**Polar metabolites in mouse erythroleukemia (MEL) cells during mild folate depletion**

Mouse erythroleukemia (MEL) cells, an erythroid progenitor-like line, were grown in RPMI containing 100 nM folic acid for 1 to 8 days and compared with cells kept at 2,000 nM folic acid for 8 days. Cultures were staggered so that all were harvested on the same day. Folate carries one-carbon units for de novo purine synthesis, thymidylate synthesis and serine–glycine interconversion. Erythroid cells are unusually sensitive to its lack, as megaloblastic anemia, the main sign of folate deficiency, shows. The study proposes that folate depletion blocks purine synthesis and raises AICAR, which drives premature erythroid differentiation through protein kinase C. It offers this as a cause of the anemia, beyond the usual account of impaired DNA synthesis.

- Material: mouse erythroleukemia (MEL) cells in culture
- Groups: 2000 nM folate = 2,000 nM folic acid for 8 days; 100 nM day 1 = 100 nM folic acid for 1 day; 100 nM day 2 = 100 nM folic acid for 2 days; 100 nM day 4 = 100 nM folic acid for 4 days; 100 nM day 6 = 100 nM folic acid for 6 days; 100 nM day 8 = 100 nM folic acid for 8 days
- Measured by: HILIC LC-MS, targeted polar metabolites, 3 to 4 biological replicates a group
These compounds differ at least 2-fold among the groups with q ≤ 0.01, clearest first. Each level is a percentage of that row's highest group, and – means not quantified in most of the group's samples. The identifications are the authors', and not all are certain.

{"molecule": "Serine", "2000 nM folate": 3, "100 nM day 1": 3, "100 nM day 2": 53, "100 nM day 4": 77, "100 nM day 6": 98, "100 nM day 8": 100}
{"molecule": "Lactic acid", "2000 nM folate": 83, "100 nM day 1": 100, "100 nM day 2": 67, "100 nM day 4": 44, "100 nM day 6": 17, "100 nM day 8": 9}
{"molecule": "dUMP", "2000 nM folate": 8, "100 nM day 1": 30, "100 nM day 2": 30, "100 nM day 4": 86, "100 nM day 6": 100, "100 nM day 8": 83}
{"molecule": "Cystathionine", "2000 nM folate": 15, "100 nM day 1": 14, "100 nM day 2": 63, "100 nM day 4": 100, "100 nM day 6": 77, "100 nM day 8": 56}
{"molecule": "Sedoheptulose 7-phosphate", "2000 nM folate": 83, "100 nM day 1": 100, "100 nM day 2": 31, "100 nM day 4": 28, "100 nM day 6": 20, "100 nM day 8": 15}
{"molecule": "CAR 3:0", "2000 nM folate": 100, "100 nM day 1": 49, "100 nM day 2": 31, "100 nM day 4": 11, "100 nM day 6": 11, "100 nM day 8": 10}
{"molecule": "Cytidine", "2000 nM folate": 20, "100 nM day 1": 22, "100 nM day 2": 15, "100 nM day 4": 50, "100 nM day 6": 100, "100 nM day 8": 97}
{"molecule": "AICAR", "2000 nM folate": 20, "100 nM day 1": 44, "100 nM day 2": 100, "100 nM day 4": 45, "100 nM day 6": 31, "100 nM day 8": 25}
{"molecule": "PRPP", "2000 nM folate": 16, "100 nM day 1": 30, "100 nM day 2": 100, "100 nM day 4": 72, "100 nM day 6": 47, "100 nM day 8": 41}
{"molecule": "Uracil", "2000 nM folate": 15, "100 nM day 1": 21, "100 nM day 2": 55, "100 nM day 4": 100, "100 nM day 6": 81, "100 nM day 8": 65}
{"molecule": "CAR 4:0", "2000 nM folate": 93, "100 nM day 1": 100, "100 nM day 2": 65, "100 nM day 4": 38, "100 nM day 6": 25, "100 nM day 8": 20}
{"molecule": "Ribose 1-phosphate", "2000 nM folate": 20, "100 nM day 1": 30, "100 nM day 2": 100, "100 nM day 4": 59, "100 nM day 6": 37, "100 nM day 8": 30}
{"molecule": "Choline", "2000 nM folate": 19, "100 nM day 1": 38, "100 nM day 2": 76, "100 nM day 4": 52, "100 nM day 6": 95, "100 nM day 8": 100}
{"molecule": "Glycineamide ribonucleotide", "2000 nM folate": 22, "100 nM day 1": 38, "100 nM day 2": 90, "100 nM day 4": 93, "100 nM day 6": 100, "100 nM day 8": 91}
{"molecule": "3-Methyl-2-oxopentanoic acid", "2000 nM folate": 94, "100 nM day 1": 92, "100 nM day 2": 100, "100 nM day 4": 49, "100 nM day 6": 35, "100 nM day 8": 25}
{"molecule": "Aspartic acid", "2000 nM folate": 30, "100 nM day 1": 27, "100 nM day 2": 33, "100 nM day 4": 55, "100 nM day 6": 82, "100 nM day 8": 100}
{"molecule": "Hypotaurine", "2000 nM folate": 38, "100 nM day 1": 15, "100 nM day 2": 52, "100 nM day 4": 100, "100 nM day 6": 97, "100 nM day 8": 96}
{"molecule": "Lysine", "2000 nM folate": 28, "100 nM day 1": 37, "100 nM day 2": 46, "100 nM day 4": 42, "100 nM day 6": 100, "100 nM day 8": 99}
{"molecule": "N-Acetylserine", "2000 nM folate": 100, "100 nM day 1": 76, "100 nM day 2": 49, "100 nM day 4": 40, "100 nM day 6": 32, "100 nM day 8": 28}
{"molecule": "Alanine", "2000 nM folate": 52, "100 nM day 1": 42, "100 nM day 2": 77, "100 nM day 4": 100, "100 nM day 6": 54, "100 nM day 8": 33}
{"molecule": "N-Acetylglutamine", "2000 nM folate": 100, "100 nM day 1": 78, "100 nM day 2": 34, "100 nM day 4": 42, "100 nM day 6": 87, "100 nM day 8": 93}
{"molecule": "Argininosuccinic acid", "2000 nM folate": 100, "100 nM day 1": 60, "100 nM day 2": 48, "100 nM day 4": 35, "100 nM day 6": 35, "100 nM day 8": 27}
{"molecule": "Phenylalanine", "2000 nM folate": 41, "100 nM day 1": 47, "100 nM day 2": 57, "100 nM day 4": 56, "100 nM day 6": 100, "100 nM day 8": 95}
{"molecule": "Tryptophan", "2000 nM folate": 43, "100 nM day 1": 50, "100 nM day 2": 59, "100 nM day 4": 57, "100 nM day 6": 97, "100 nM day 8": 100}
{"molecule": "N-Acetylmethionine", "2000 nM folate": 100, "100 nM day 1": 79, "100 nM day 2": 48, "100 nM day 4": 39, "100 nM day 6": 36, "100 nM day 8": 31}
{"molecule": "Threonine", "2000 nM folate": 46, "100 nM day 1": 46, "100 nM day 2": 51, "100 nM day 4": 70, "100 nM day 6": 100, "100 nM day 8": 94}
{"molecule": "Glutamine", "2000 nM folate": 68, "100 nM day 1": 68, "100 nM day 2": 43, "100 nM day 4": 59, "100 nM day 6": 100, "100 nM day 8": 98}
{"molecule": "N-Acetylglutamic acid", "2000 nM folate": 100, "100 nM day 1": 77, "100 nM day 2": 35, "100 nM day 4": 60, "100 nM day 6": 35, "100 nM day 8": 35}
{"molecule": "Glucose", "2000 nM folate": 33, "100 nM day 1": 55, "100 nM day 2": 100, "100 nM day 4": 72, "100 nM day 6": 86, "100 nM day 8": 89}
{"molecule": "Phosphoethanolamine", "2000 nM folate": 40, "100 nM day 1": 41, "100 nM day 2": 69, "100 nM day 4": 65, "100 nM day 6": 100, "100 nM day 8": 99}
{"molecule": "Dihydroxyacetone phosphate", "2000 nM folate": 94, "100 nM day 1": 100, "100 nM day 2": 66, "100 nM day 4": 70, "100 nM day 6": 52, "100 nM day 8": 35}
{"molecule": "N-Formylmethionine", "2000 nM folate": 100, "100 nM day 1": 81, "100 nM day 2": 75, "100 nM day 4": 61, "100 nM day 6": 51, "100 nM day 8": 42}
{"molecule": "NADPH", "2000 nM folate": 8, "100 nM day 1": 20, "100 nM day 2": 54, "100 nM day 4": 80, "100 nM day 6": 44, "100 nM day 8": 100}
{"molecule": "Fructose 1,6-bisphosphate", "2000 nM folate": 87, "100 nM day 1": 100, "100 nM day 2": 60, "100 nM day 4": 71, "100 nM day 6": 49, "100 nM day 8": 41}
{"molecule": "6-Phosphogluconic acid", "2000 nM folate": 93, "100 nM day 1": 100, "100 nM day 2": 87, "100 nM day 4": 76, "100 nM day 6": 65, "100 nM day 8": 45}
{"molecule": "Pyruvic acid", "2000 nM folate": 100, "100 nM day 1": 81, "100 nM day 2": 84, "100 nM day 4": 66, "100 nM day 6": 45, "100 nM day 8": 37}
{"molecule": "N-Acetylcysteine", "2000 nM folate": 65, "100 nM day 1": 65, "100 nM day 2": 100, "100 nM day 4": 47, "100 nM day 6": 28, "100 nM day 8": 35}
{"molecule": "Succinyl-CoA", "2000 nM folate": 100, "100 nM day 1": 68, "100 nM day 2": 67, "100 nM day 4": 62, "100 nM day 6": 48, "100 nM day 8": 42}
{"molecule": "Xanthosine", "2000 nM folate": 62, "100 nM day 1": 36, "100 nM day 2": 100, "100 nM day 4": 86, "100 nM day 6": 32, "100 nM day 8": 26}
{"molecule": "Urocanic acid", "2000 nM folate": 37, "100 nM day 1": 20, "100 nM day 2": 15, "100 nM day 4": 14, "100 nM day 6": 40, "100 nM day 8": 100}
{"molecule": "Pseudouridine", "2000 nM folate": 83, "100 nM day 1": 82, "100 nM day 2": 75, "100 nM day 4": 100, "100 nM day 6": 63, "100 nM day 8": 44}
{"molecule": "2-Oxoisovaleric acid", "2000 nM folate": 61, "100 nM day 1": 67, "100 nM day 2": 100, "100 nM day 4": 59, "100 nM day 6": 62, "100 nM day 8": 45}
{"molecule": "Hypoxanthine", "2000 nM folate": 100, "100 nM day 1": 72, "100 nM day 2": 40, "100 nM day 4": 82, "100 nM day 6": 87, "100 nM day 8": 96}
{"molecule": "Glycerol 3-phosphate", "2000 nM folate": 67, "100 nM day 1": 100, "100 nM day 2": 47, "100 nM day 4": 46, "100 nM day 6": 36, "100 nM day 8": 36}
{"molecule": "Sorbitol", "2000 nM folate": 63, "100 nM day 1": 70, "100 nM day 2": 100, "100 nM day 4": 96, "100 nM day 6": 53, "100 nM day 8": 42}
{"molecule": "Cystine", "2000 nM folate": 45, "100 nM day 1": 100, "100 nM day 2": 46, "100 nM day 4": 35, "100 nM day 6": 56, "100 nM day 8": 60}
{"molecule": "Creatine", "2000 nM folate": 48, "100 nM day 1": 60, "100 nM day 2": 69, "100 nM day 4": 95, "100 nM day 6": 100, "100 nM day 8": 92}
{"molecule": "NADH", "2000 nM folate": 68, "100 nM day 1": 84, "100 nM day 2": 78, "100 nM day 4": 100, "100 nM day 6": 60, "100 nM day 8": 39}

The purine pathway intermediates glycineamide ribonucleotide (GAR) and AICAR rise under low folate, with AICAR and PRPP peaking at day 2. GAR and AICAR are the substrates of the two folate-dependent formyltransferase steps, so a shortage of 10-formyl-tetrahydrofolate would be expected to make them build up. dUMP, the substrate of folate-dependent thymidylate synthase, and serine both climb over the later days, while short-chain acylcarnitines and sedoheptulose 7-phosphate fall.